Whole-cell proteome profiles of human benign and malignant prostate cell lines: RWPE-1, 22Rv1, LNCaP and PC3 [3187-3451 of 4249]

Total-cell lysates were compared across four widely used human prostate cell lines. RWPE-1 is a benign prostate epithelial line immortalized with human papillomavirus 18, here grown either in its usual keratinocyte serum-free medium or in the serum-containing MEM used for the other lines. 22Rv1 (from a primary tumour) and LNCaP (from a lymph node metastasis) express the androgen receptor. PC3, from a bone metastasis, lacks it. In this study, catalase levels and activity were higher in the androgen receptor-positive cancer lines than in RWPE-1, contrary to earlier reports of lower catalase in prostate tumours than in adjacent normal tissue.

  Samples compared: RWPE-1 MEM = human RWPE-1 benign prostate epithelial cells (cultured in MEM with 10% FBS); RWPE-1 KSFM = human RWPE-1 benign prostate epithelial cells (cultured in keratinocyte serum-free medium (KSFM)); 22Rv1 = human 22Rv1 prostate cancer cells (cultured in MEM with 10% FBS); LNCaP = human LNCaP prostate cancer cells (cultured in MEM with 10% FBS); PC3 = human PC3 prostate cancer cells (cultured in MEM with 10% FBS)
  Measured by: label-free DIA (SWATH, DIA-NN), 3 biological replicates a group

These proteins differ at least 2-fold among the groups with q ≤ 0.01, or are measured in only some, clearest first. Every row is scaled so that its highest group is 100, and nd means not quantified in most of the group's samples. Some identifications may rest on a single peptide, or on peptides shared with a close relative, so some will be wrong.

| gene | protein | RWPE-1 MEM | RWPE-1 KSFM | 22Rv1 | LNCaP | PC3 |
| --- | --- | --- | --- | --- | --- | --- |
| MTMR11 | Myotubularin-related protein 11 | 77 | 55 | 100 | 44 | 71 |
| LRRC57 | Leucine-rich repeat-containing protein 57 | 100 | 86 | 49 | 45 | 68 |
| C3 | Complement C3 | 100 | 85 | 32 | 35 | nd |
| PIK3C3 | Phosphatidylinositol 3-kinase catalytic subunit type 3 | 69 | 71 | 49 | 45 | 100 |
| NAA40 | N-alpha-acetyltransferase 40 | 100 | 98 | 43 | 31 | 93 |
| TRABD | TraB domain-containing protein | 46 | 63 | 99 | 82 | 100 |
| F2RL1 | Proteinase-activated receptor 2 | nd | 43 | 31 | nd | 100 |
| RANBP9 | Ran-binding protein 9 | 100 | 97 | 69 | 49 | 81 |
| MB21D2 | Nucleotidyltransferase MB21D2 | 36 | 28 | nd | nd | 100 |
| SLC67A1 | Solute carrier family 67 member A1 | 56 | 83 | 74 | 49 | 100 |
| NIBAN1 | Protein Niban 1 | 96 | 100 | 83 | 46 | 52 |
| BUD23 | 18S rRNA (guanine-N(7))-methyltransferase | 56 | 47 | 100 | 75 | 54 |
| CADPS2 | Calcium-dependent secretion activator 2 | nd | nd | nd | 27 | 100 |
| SCNN1A | Epithelial sodium channel subunit alpha | 100 | 33 | nd | nd | nd |
| ZDHHC3 | Palmitoyltransferase ZDHHC3 | 47 | 44 | 49 | 53 | 100 |
| FEM1B | Protein fem-1 homolog B | 100 | 72 | 42 | 41 | 41 |
| FARP1 | FERM, ARHGEF and pleckstrin domain-containing protein 1 | nd | 27 | 100 | 38 | 95 |
| NOL11 | Nucleolar protein 11 | 77 | 100 | 48 | 59 | 66 |
| RNGTT | mRNA-capping enzyme | 67 | 66 | 100 | 43 | 57 |
| NKIRAS1 | NF-kappa-B inhibitor-interacting Ras-like protein 1 | 33 | nd | 36 | 68 | 100 |
| ANKRD40 | Ankyrin repeat domain-containing protein 40 | nd | nd | 53 | 30 | 100 |
| ITGB6 | Integrin beta-6 | 100 | 30 | nd | nd | nd |
| PRXL2B | Prostamide/prostaglandin F synthase | 47 | nd | 33 | 54 | 100 |
| GNPAT | Dihydroxyacetone phosphate acyltransferase | 96 | 100 | 90 | 46 | 75 |
| RAD17 | Cell cycle checkpoint protein RAD17 | 71 | 69 | 92 | 100 | 36 |
| ARHGEF37 | Rho guanine nucleotide exchange factor 37 | 46 | 42 | 69 | 67 | 100 |
| TSPYL2 | Testis-specific Y-encoded-like protein 2 | 31 | 30 | 100 | 50 | nd |
| CTNNBL1 | Beta-catenin-like protein 1 | 100 | 98 | 56 | 48 | 62 |
| IGSF8 | Immunoglobulin superfamily member 8 | 47 | 45 | 79 | 100 | 71 |
| NHP2 | H/ACA ribonucleoprotein complex subunit 2 | 74 | 100 | 61 | 92 | 47 |
| KGD4 | Alpha-ketoglutarate dehydrogenase component 4 | 99 | 100 | 66 | 45 | 48 |
| STRN4 | Striatin-4 | 52 | 52 | 100 | 48 | 78 |
| TRIM41 | E3 ubiquitin-protein ligase TRIM41 | 79 | 100 | 21 | nd | nd |
| ZWILCH | Protein zwilch homolog | 43 | 57 | 100 | 67 | 63 |
| IFT172 | Intraflagellar transport protein 172 homolog | 35 | 63 | 77 | 89 | 100 |
| SLCO4A1 | Solute carrier organic anion transporter family member 4A1 | 32 | 33 | nd | nd | 100 |
| PLEKHA8 | Pleckstrin homology domain-containing family A member 8 | nd | 47 | 26 | 31 | 100 |
| TYK2 | Non-receptor tyrosine-protein kinase TYK2 | 52 | 46 | 50 | 34 | 100 |
| RNF31 | E3 ubiquitin-protein ligase RNF31 | 43 | 42 | 55 | 43 | 100 |
| CDC42 | Cell division control protein 42 homolog | 94 | 78 | 61 | 44 | 100 |
| GADD45GIP1 | Large ribosomal subunit protein mL64 | 58 | 78 | 79 | 100 | 45 |
| SLC39A10 | Zinc transporter ZIP10 | 43 | 36 | 88 | 79 | 100 |
| MVB12A | Multivesicular body subunit 12A | 75 | 68 | nd | 41 | 100 |
| WDR7 | WD repeat-containing protein 7 | 41 | 48 | 38 | 100 | 83 |
| RPUSD4 | Pseudouridylate synthase RPUSD4, mitochondrial | nd | 34 | 36 | 100 | nd |
| CIAO1 | Probable cytosolic iron-sulfur protein assembly protein CIAO1 | 83 | 100 | 60 | 49 | 97 |
| PIK3CD | Phosphatidylinositol 4,5-bisphosphate 3-kinase catalytic subunit delta isoform | nd | 30 | nd | 100 | nd |
| OS9 | Protein OS-9 | 72 | 46 | 91 | 74 | 100 |
| ANKS1A | Ankyrin repeat and SAM domain-containing protein 1A | 71 | 71 | 77 | 43 | 100 |
| INPP5K | Inositol polyphosphate 5-phosphatase K | 82 | 73 | 100 | 41 | 78 |
| YWHAE | 14-3-3 protein epsilon | 90 | 100 | 64 | 91 | 48 |
| RARS2 | Probable arginine--tRNA ligase, mitochondrial | 97 | 100 | 81 | 43 | 56 |
| KIF3B | Kinesin-like protein KIF3B | 90 | 76 | 65 | 45 | 100 |
| NUMB | Protein numb homolog | 77 | 66 | 44 | 58 | 100 |
| RXRB | Retinoic acid receptor RXR-beta | 100 | 92 | 59 | 52 | 44 |
| SLC17A5 | Sialin | 69 | 43 | 95 | 43 | 100 |
| EPN2 | Epsin-2 | 87 | 77 | 45 | 100 | 72 |
| SNX24 | Sorting nexin-24 | 80 | 100 | nd | nd | 34 |
| SNX4 | Sorting nexin-4 | 54 | 48 | 76 | 61 | 100 |
| SOS1 | Son of sevenless homolog 1 | 43 | 44 | 66 | 39 | 100 |
| RFC1 | Replication factor C subunit 1 | 84 | 100 | 82 | 65 | 48 |
| SCEL | Sciellin | 100 | 31 | 31 | nd | nd |
| ZDHHC21 | Palmitoyltransferase ZDHHC21 | 56 | 39 | 47 | 100 | 31 |
| RIDA | 2-iminobutanoate/2-iminopropanoate deaminase | 44 | 50 | 73 | 100 | 66 |
| ADD3 | Gamma-adducin | 53 | 55 | 44 | 71 | 100 |
| RP2 | Protein XRP2 | 94 | 83 | 50 | 58 | 100 |
| FAM98C | Protein FAM98C | 43 | 48 | 93 | 100 | 70 |
| DLGAP5 | Disks large-associated protein 5 | 26 | 40 | 40 | 30 | 100 |
| BRIX1 | Ribosome biogenesis protein BRX1 homolog | 93 | 100 | 49 | 71 | 46 |
| XXYLT1 | Xyloside xylosyltransferase 1 | 45 | 51 | 75 | 48 | 100 |
| SRP54 | Signal recognition particle subunit SRP54 | 75 | 67 | 49 | 78 | 100 |
| TRAPPC5 | Trafficking protein particle complex subunit 5 | 60 | 48 | 82 | 70 | 100 |
| NR2F2 | COUP transcription factor 2 | 56 | 41 | 47 | 45 | 100 |
| USP46 | Ubiquitin carboxyl-terminal hydrolase 46 | 58 | 44 | 62 | 61 | 100 |
| CHPF2 | Chondroitin sulfate glucuronyltransferase | 58 | 42 | 86 | 74 | 100 |
| BRD1 | Bromodomain-containing protein 1 | 87 | 100 | 77 | 63 | 35 |
| MYL6B | Myosin light chain 6B | 41 | 44 | 87 | 65 | 100 |
| SMG5 | Nonsense-mediated mRNA decay factor SMG5 | 66 | 44 | 89 | 59 | 100 |
| USP11 | Ubiquitin carboxyl-terminal hydrolase 11 | 50 | 32 | 54 | 36 | 100 |
| PIK3R1 | Phosphatidylinositol 3-kinase regulatory subunit alpha | 62 | 100 | 54 | 94 | 49 |
| HOMER2 | Homer protein homolog 2 | nd | nd | 32 | 100 | 50 |
| RARS1 | Arginine--tRNA ligase, cytoplasmic | 88 | 100 | 63 | 59 | 47 |
| TBC1D8B | TBC1 domain family member 8B | 27 | 39 | 48 | nd | 100 |
| GOLGA2 | Golgin subfamily A member 2 | 95 | 76 | 100 | 45 | 59 |
| CBX4 | E3 SUMO-protein ligase CBX4 | 43 | 58 | 83 | 100 | 61 |
| WDR37 | WD repeat-containing protein 37 | 46 | 43 | 69 | 100 | 50 |
| ZNF706 | Zinc finger protein 706 | 66 | 45 | 37 | nd | 100 |
| UEVLD | Ubiquitin-conjugating enzyme E2 variant 3 | 47 | 45 | 46 | 60 | 100 |
| IMPDH1 | Inosine-5'-monophosphate dehydrogenase 1 | 45 | 81 | 100 | 62 | 68 |
| UPF3B | Regulator of nonsense transcripts 3B | 100 | 100 | 48 | 49 | 63 |
| ITPR1 | Inositol 1,4,5-trisphosphate-gated calcium channel ITPR1 | 26 | 20 | 33 | 48 | 100 |
| USP3 | Ubiquitin carboxyl-terminal hydrolase 3 | 100 | 86 | 52 | 54 | 44 |
| ALG1 | Chitobiosyldiphosphodolichol beta-mannosyltransferase | 49 | 58 | 75 | 100 | 67 |
| ANO6 | Anoctamin-6 | 100 | 84 | 67 | 38 | 59 |
| PARP12 | Protein mono-ADP-ribosyltransferase PARP12 | 67 | 55 | 38 | 82 | 100 |
| MICOS10 | MICOS complex subunit MIC10 | 98 | 97 | 100 | 27 | 69 |
| SRSF10 | Serine/arginine-rich splicing factor 10 | 100 | 100 | 69 | 62 | 45 |
| SLC19A2 | Thiamine transporter 1 | 25 | nd | 69 | 100 | 40 |
| MYO18A | Unconventional myosin-XVIIIa | 97 | 100 | 84 | 49 | 69 |
| MIS18A | Protein Mis18-alpha | nd | 37 | 95 | 42 | 100 |
| APOE | Apolipoprotein E | 100 | 80 | 54 | 41 | 60 |
| PALLD | Palladin | 69 | 100 | 39 | 58 | 75 |
| MRPL50 | Large ribosomal subunit protein mL50 | 63 | 75 | 76 | 100 | 43 |
| USP25 | Ubiquitin carboxyl-terminal hydrolase 25 | 62 | 57 | 43 | 40 | 100 |
| WASHC5 | WASH complex subunit 5 | 74 | 73 | 66 | 49 | 100 |
| MRPL40 | Large ribosomal subunit protein mL40 | 57 | 79 | 75 | 100 | 48 |
| BBS2 | BBSome complex member BBS2 | 37 | 54 | 58 | 64 | 100 |
| MPHOSPH6 | M-phase phosphoprotein 6 | 100 | 95 | 67 | 63 | 48 |
| CGAS | Cyclic GMP-AMP synthase | 100 | 64 | nd | nd | 34 |
| AHDC1 | Transcription factor Gibbin | 90 | 100 | 35 | nd | 71 |
| SPAG7 | Sperm-associated antigen 7 | 77 | 100 | 92 | 71 | 47 |
| TMEM245 | Transmembrane protein 245 | 91 | 100 | 47 | 81 | 76 |
| DHX34 | Probable ATP-dependent RNA helicase DHX34 | 92 | 68 | 100 | 55 | 36 |
| MOCS3 | Adenylyltransferase and sulfurtransferase MOCS3 | 91 | 100 | 51 | 56 | 50 |
| VPS26C | Vacuolar protein sorting-associated protein 26C | 49 | 51 | 35 | 100 | 59 |
| ZDHHC13 | Palmitoyltransferase ZDHHC13 | 100 | 71 | 46 | 73 | 66 |
| POGZ | Pogo transposable element with ZNF domain | 43 | 55 | 100 | 46 | 49 |
| ORC3 | Origin recognition complex subunit 3 | 78 | 100 | 91 | 44 | 67 |
| POMP | Proteasome maturation protein | 100 | 88 | 37 | 75 | 62 |
| EVI5L | EVI5-like protein | nd | nd | 36 | 30 | 100 |
| RPAP1 | RNA polymerase II-associated protein 1 | 50 | 63 | 63 | 46 | 100 |
| RNF126 | E3 ubiquitin-protein ligase RNF126 | 37 | 41 | 54 | 100 | 52 |
| MAPKAPK3 | MAP kinase-activated protein kinase 3 | 40 | 51 | 61 | 59 | 100 |
| SBF1 | Myotubularin-related protein 5 | 43 | 50 | 93 | 74 | 100 |
| MGAT5 | Alpha-1,6-mannosylglycoprotein 6-beta-N-acetylglucosaminyltransferase A | 31 | 31 | 37 | 100 | 78 |
| CDKN1C | Cyclin-dependent kinase inhibitor 1C | 27 | 67 | 100 | nd | 92 |
| ISY1 | Pre-mRNA-splicing factor ISY1 homolog | 100 | 92 | 93 | 84 | 47 |
| FTO | Alpha-ketoglutarate-dependent dioxygenase FTO | 95 | 100 | 72 | 87 | 50 |
| KRI1 | Protein KRI1 homolog | 73 | 84 | 45 | 69 | 100 |
| INPP4A | Inositol polyphosphate-4-phosphatase type I A | nd | nd | 44 | 27 | 100 |
| NAB2 | NGFI-A-binding protein 2 | 100 | 59 | 38 | 24 | 42 |
| MIEN1 | Migration and invasion enhancer 1 | 61 | 56 | 97 | 100 | 43 |
| UBE2D1 | Ubiquitin-conjugating enzyme E2 D1 | 89 | 50 | 58 | 100 | 86 |
| DIRAS1 | GTP-binding protein Di-Ras1 | nd | nd | 100 | 35 | nd |
| TOP3B | DNA topoisomerase 3-beta-1 | 49 | 51 | 100 | 94 | 66 |
| DHRS11 | Dehydrogenase/reductase SDR family member 11 | 42 | 46 | 100 | 63 | 46 |
| AKAP9 | A-kinase anchor protein 9 | 43 | 49 | 100 | 56 | 58 |
| PMM1 | Phosphomannomutase 1 | 28 | nd | 38 | nd | 100 |
| CHTF18 | Chromosome transmission fidelity protein 18 homolog | 49 | 50 | 100 | 73 | 43 |
| YRDC | Threonylcarbamoyl-AMP synthase | 48 | 54 | 91 | 100 | 61 |
| FDX1 | Adrenodoxin, mitochondrial | 52 | 44 | 76 | 100 | 43 |
| POLR3E | DNA-directed RNA polymerase III subunit RPC5 | 63 | 70 | 100 | 98 | 47 |
| KCTD21 | BTB/POZ domain-containing protein KCTD21 | 61 | 42 | 36 | 49 | 100 |
| GLTP | Glycolipid transfer protein | 60 | 41 | 50 | 58 | 100 |
| CDAN1 | Codanin-1 | 41 | 31 | 49 | 34 | 100 |
| GNL3L | Guanine nucleotide-binding protein-like 3-like protein | 75 | 66 | 43 | 100 | 69 |
| AP2S1 | AP-2 complex subunit sigma | 65 | 66 | 48 | 54 | 100 |
| TMEM120A | Transmembrane protein 120A | 30 | 40 | 81 | 70 | 100 |
| PHKG2 | Phosphorylase b kinase gamma catalytic chain, liver/testis isoform | 46 | 60 | 70 | 100 | 71 |
| TXNDC15 | Thioredoxin domain-containing protein 15 | 67 | 43 | 45 | 100 | 58 |
| EHMT1 | Histone-lysine N-methyltransferase EHMT1 | 78 | 100 | 66 | 65 | 41 |
| PLLP | Plasmolipin | 36 | 100 | nd | nd | nd |
| SCML2 | Sex comb on midleg-like protein 2 | 34 | 66 | 100 | 60 | nd |
| SPG7 | Mitochondrial inner membrane m-AAA protease component paraplegin | 87 | 100 | 62 | 88 | 47 |
| GRB10 | Growth factor receptor-bound protein 10 | nd | nd | 34 | 46 | 100 |
| MRPL12 | Large ribosomal subunit protein bL12m | 57 | 67 | 78 | 100 | 39 |
| VPS36 | Vacuolar protein-sorting-associated protein 36 | 57 | 58 | 100 | 28 | 43 |
| MTG1 | Mitochondrial ribosome-associated GTPase 1 | 73 | 75 | 100 | 100 | 49 |
| SLC6A9 | Sodium- and chloride-dependent glycine transporter 1 | 100 | 58 | 34 | 40 | 52 |
| STX3 | Syntaxin-3 | 79 | 40 | 91 | 100 | 70 |
| RAB11FIP5 | Rab11 family-interacting protein 5 | 46 | 37 | 38 | 25 | 100 |
| CDC123 | Translation initiation factor eIF2 assembly protein | 100 | 46 | 54 | 79 | 67 |
| CARHSP1 | Calcium-regulated heat-stable protein 1 | 85 | 62 | 49 | 63 | 100 |
| ACE | Angiotensin-converting enzyme | nd | nd | 100 | nd | 44 |
| ADD1 | Alpha-adducin | 49 | 50 | 64 | 77 | 100 |
| CAPN7 | Calpain-7 | 46 | 46 | 100 | 66 | 87 |
| DPH5 | Diphthine methyl ester synthase | 50 | 60 | 63 | 100 | 46 |
| ADSS1 | Adenylosuccinate synthetase isozyme 1 | 35 | 45 | 100 | 39 | 39 |
| CDC42BPB | Serine/threonine-protein kinase MRCK beta | 71 | 68 | 47 | 71 | 100 |
| KIFC3 | Kinesin-like protein KIFC3 | 50 | nd | nd | 29 | 100 |
| LSM7 | U6 snRNA-associated Sm-like protein LSm7 | 75 | 85 | 100 | 87 | 41 |
| CCDC25 | Coiled-coil domain-containing protein 25 | 53 | 43 | 100 | 96 | 75 |
| PAK1 | Serine/threonine-protein kinase PAK 1 | 69 | 91 | 98 | 24 | 100 |
| ARPC3 | Actin-related protein 2/3 complex subunit 3 | 75 | 60 | 59 | 45 | 100 |
| WIPF2 | WAS/WASL-interacting protein family member 2 | 100 | 47 | 58 | 40 | 66 |
| WDR75 | WD repeat-containing protein 75 | 77 | 100 | 52 | 57 | 49 |
| C19orf12 | Protein C19orf12 | 45 | 40 | 47 | 100 | 60 |
| JPT1 | Jupiter microtubule associated homolog 1 | 91 | 78 | 39 | 81 | 100 |
| PRR12 | Proline-rich protein 12 | 43 | 25 | 100 | 63 | 87 |
| RNASE7 | Ribonuclease 7 | 100 | 32 | nd | nd | nd |
| FRY | Protein furry homolog | 100 | 71 | 58 | 31 | nd |
| AGPAT1 | 1-acyl-sn-glycerol-3-phosphate acyltransferase alpha | 46 | 62 | 97 | 66 | 100 |
| CHSY1 | Chondroitin sulfate synthase 1 | 61 | 37 | 99 | 100 | 62 |
| CNRIP1 | CB1 cannabinoid receptor-interacting protein 1 | 86 | 100 | 37 | 63 | 41 |
| ABHD17B | Alpha/beta hydrolase domain-containing protein 17B | 100 | 67 | 69 | 55 | 43 |
| APOBEC3B | DNA dC->dU-editing enzyme APOBEC-3B | 100 | nd | nd | 27 | 57 |
| IBA57 | Iron-sulfur cluster assembly factor IBA57, mitochondrial | 72 | 67 | 64 | 100 | 49 |
| SPHK2 | Sphingosine kinase 2 | 78 | 100 | 99 | 92 | 24 |
| MRPS17 | Small ribosomal subunit protein uS17m | 69 | 94 | 94 | 100 | 47 |
| NDUFAF5 | Arginine-hydroxylase NDUFAF5, mitochondrial | 39 | 51 | 55 | 100 | 45 |
| YOD1 | Ubiquitin thioesterase OTU1 | 51 | 43 | 100 | 42 | 55 |
| UQCRHL | Cytochrome b-c1 complex subunit 6-like, mitochondrial | 36 | 30 | 31 | 100 | nd |
| PAAF1 | Proteasomal ATPase-associated factor 1 | 47 | 51 | 100 | 57 | 83 |
| SLC25A29 | Mitochondrial basic amino acids transporter | 53 | 50 | 38 | 50 | 100 |
| GATAD2A | Transcriptional repressor p66-alpha | 100 | 85 | 40 | 53 | 65 |
| LUZP1 | Leucine zipper protein 1 | 99 | 72 | 52 | 47 | 100 |
| GGCX | Vitamin K-dependent gamma-carboxylase | 53 | 77 | 39 | 43 | 100 |
| TMEM41A | Transmembrane protein 41A | 76 | 68 | 50 | 45 | 100 |
| PHLDB1 | Pleckstrin homology-like domain family B member 1 | 70 | 100 | 33 | 40 | 59 |
| TMEM41B | Transmembrane protein 41B | 63 | 76 | 71 | 48 | 100 |
| AIMP2 | Aminoacyl tRNA synthase complex-interacting multifunctional protein 2 | 77 | 100 | 76 | 71 | 42 |
| TXN2 | Thioredoxin, mitochondrial | 34 | 48 | 57 | 100 | 38 |
| TRIOBP | TRIO and F-actin-binding protein | 47 | 45 | 87 | 55 | 100 |
| RABGAP1L | Rab GTPase-activating protein 1-like | 100 | 80 | 61 | 34 | 67 |
| UTP15 | U3 small nucleolar RNA-associated protein 15 homolog | 79 | 100 | 56 | 75 | 45 |
| SRSF4 | Serine/arginine-rich splicing factor 4 | 99 | 100 | 48 | 53 | 51 |
| UBR1 | E3 ubiquitin-protein ligase UBR1 | 47 | 56 | 64 | 56 | 100 |
| FYTTD1 | UAP56-interacting factor | 75 | 66 | 100 | 44 | 63 |
| LAPTM4A | Lysosomal-associated transmembrane protein 4A | 100 | 43 | 38 | nd | nd |
| SIRT2 | NAD-dependent protein deacetylase sirtuin-2 | 46 | 46 | 51 | 100 | 69 |
| SEMA3C | Semaphorin-3C | 52 | 100 | 41 | nd | 33 |
| ADRB2 | Beta-2 adrenergic receptor | 87 | 62 | nd | 100 | 39 |
| CTTNBP2NL | CTTNBP2 N-terminal-like protein | 100 | 53 | 62 | 46 | 89 |
| PTPRS | Receptor-type tyrosine-protein phosphatase S | 49 | 48 | 44 | 45 | 100 |
| IRAK4 | Interleukin-1 receptor-associated kinase 4 | 52 | 50 | 100 | 76 | 66 |
| PPP1R14B | Protein phosphatase 1 regulatory subunit 14B | 66 | 59 | 88 | 33 | 100 |
| PDZD8 | PDZ domain-containing protein 8 | 46 | 44 | 53 | 43 | 100 |
| ATP9B | Probable phospholipid-transporting ATPase IIB | 38 | 42 | 65 | 95 | 100 |
| VPS8 | Vacuolar protein sorting-associated protein 8 homolog | 47 | 56 | 62 | 51 | 100 |
| BORCS6 | BLOC-1-related complex subunit 6 | 88 | 84 | 100 | 87 | 47 |
| MEPCE | 7SK snRNA methylphosphate capping enzyme | 84 | 92 | 100 | 86 | 49 |
| NEDD1 | Protein NEDD1 | 50 | 60 | 75 | 71 | 100 |
| MTA1 | Metastasis-associated protein MTA1 | 48 | 47 | 100 | 58 | 72 |
| RGL2 | Ral guanine nucleotide dissociation stimulator-like 2 | 32 | nd | 50 | 64 | 100 |
| ATL2 | Atlastin-2 | 79 | 90 | 88 | 49 | 100 |
| HABP4 | Intracellular hyaluronan-binding protein 4 | nd | nd | 65 | 40 | 100 |
| DAB2 | Disabled homolog 2 | 27 | nd | nd | nd | 100 |
| PAM16 | Mitochondrial import inner membrane translocase subunit TIM16 | 61 | 75 | 82 | 100 | 42 |
| VPS52 | Vacuolar protein sorting-associated protein 52 homolog | 52 | 56 | 79 | 49 | 100 |
| HACE1 | E3 ubiquitin-protein ligase HACE1 | 33 | nd | 100 | 38 | 45 |
| PRRC2B | Protein PRRC2B | 100 | 61 | 58 | 86 | 48 |
| GATB | Glutamyl-tRNA(Gln) amidotransferase subunit B, mitochondrial | 91 | 100 | 80 | 66 | 49 |
| ATG9A | Autophagy-related protein 9A | 72 | 54 | 51 | 43 | 100 |
| PPP1R16A | Protein phosphatase 1 regulatory subunit 16A | 34 | 44 | 47 | 36 | 100 |
| PXK | PX domain-containing protein kinase-like protein | 37 | 46 | 39 | 29 | 100 |
| NOL10 | Nucleolar protein 10 | 85 | 100 | 49 | 58 | 59 |
| ACLY | ATP-citrate synthase | 50 | 69 | 100 | 84 | 61 |
| METAP1D | Methionine aminopeptidase 1D, mitochondrial | 94 | 100 | nd | 68 | 35 |
| ACOX3 | Peroxisomal acyl-coenzyme A oxidase 3 | 48 | 45 | 61 | 100 | nd |
| STK26 | Serine/threonine-protein kinase 26 | 89 | 89 | 65 | 48 | 100 |
| PAFAH2 | Platelet-activating factor acetylhydrolase 2, cytoplasmic | 49 | 52 | 100 | 56 | 54 |
| MTCL1 | Microtubule cross-linking factor 1 | 35 | 44 | nd | 33 | 100 |
| ARVCF | Splicing regulator ARVCF | 44 | 62 | 90 | 100 | 47 |
| FAM76B | Protein FAM76B | 57 | 32 | 100 | 68 | 36 |
| PHKB | Phosphorylase b kinase regulatory subunit beta | 45 | 59 | 64 | 100 | 63 |
| BRMS1 | Breast cancer metastasis-suppressor 1 | 43 | 54 | 100 | 30 | 49 |
| MT-ATP6 | ATP synthase F(0) complex subunit a | 69 | 79 | 78 | 100 | 44 |
| WDR4 | tRNA (guanine-N(7)-)-methyltransferase non-catalytic subunit WDR4 | 73 | 100 | 50 | 58 | 66 |
| LPCAT3 | Lysophospholipid acyltransferase 5 | 46 | 57 | 58 | 100 | 64 |
| SHC1 | SHC-transforming protein 1 | 62 | 61 | 100 | 65 | 49 |
| DCAF11 | DDB1- and CUL4-associated factor 11 | 62 | 76 | 70 | 100 | 49 |
| BNIP2 | BCL2/adenovirus E1B 19 kDa protein-interacting protein 2 | 100 | 69 | 42 | 82 | 99 |
| LRRC74B | Leucine-rich repeat-containing protein 74B | 60 | 74 | 47 | 100 | 46 |
| SDC1 | Syndecan-1 | 76 | 100 | nd | nd | 44 |
| MON1B | Vacuolar fusion protein MON1 homolog B | 68 | 58 | 100 | 51 | 47 |
| PPP6R2 | Serine/threonine-protein phosphatase 6 regulatory subunit 2 | 44 | 43 | 89 | 84 | 100 |
| POGK | Pogo transposable element with KRAB domain | 35 | 49 | 100 | 77 | 69 |
| ALKBH6 | Probable RNA/DNA demethylase ALKBH6 | 44 | nd | 71 | 100 | 37 |
| PLA2G4A | Cytosolic phospholipase A2 | nd | nd | 41 | 26 | 100 |
| GATD1 | Glutamine amidotransferase-like class 1 domain-containing protein 1 | 77 | 50 | 49 | 71 | 100 |
| SNX17 | Sorting nexin-17 | 56 | 47 | 76 | 77 | 100 |
| BID | BH3-interacting domain death agonist | 100 | 95 | 42 | 48 | 76 |
| SLC27A5 | Long-chain fatty acid transport protein 5 | 84 | 34 | 100 | 89 | 82 |
| ARFRP1 | ADP-ribosylation factor-related protein 1 | 71 | 56 | 45 | 93 | 100 |
| KCTD10 | BTB/POZ domain-containing adapter for CUL3-mediated RhoA degradation protein 3 | 75 | 49 | 57 | 44 | 100 |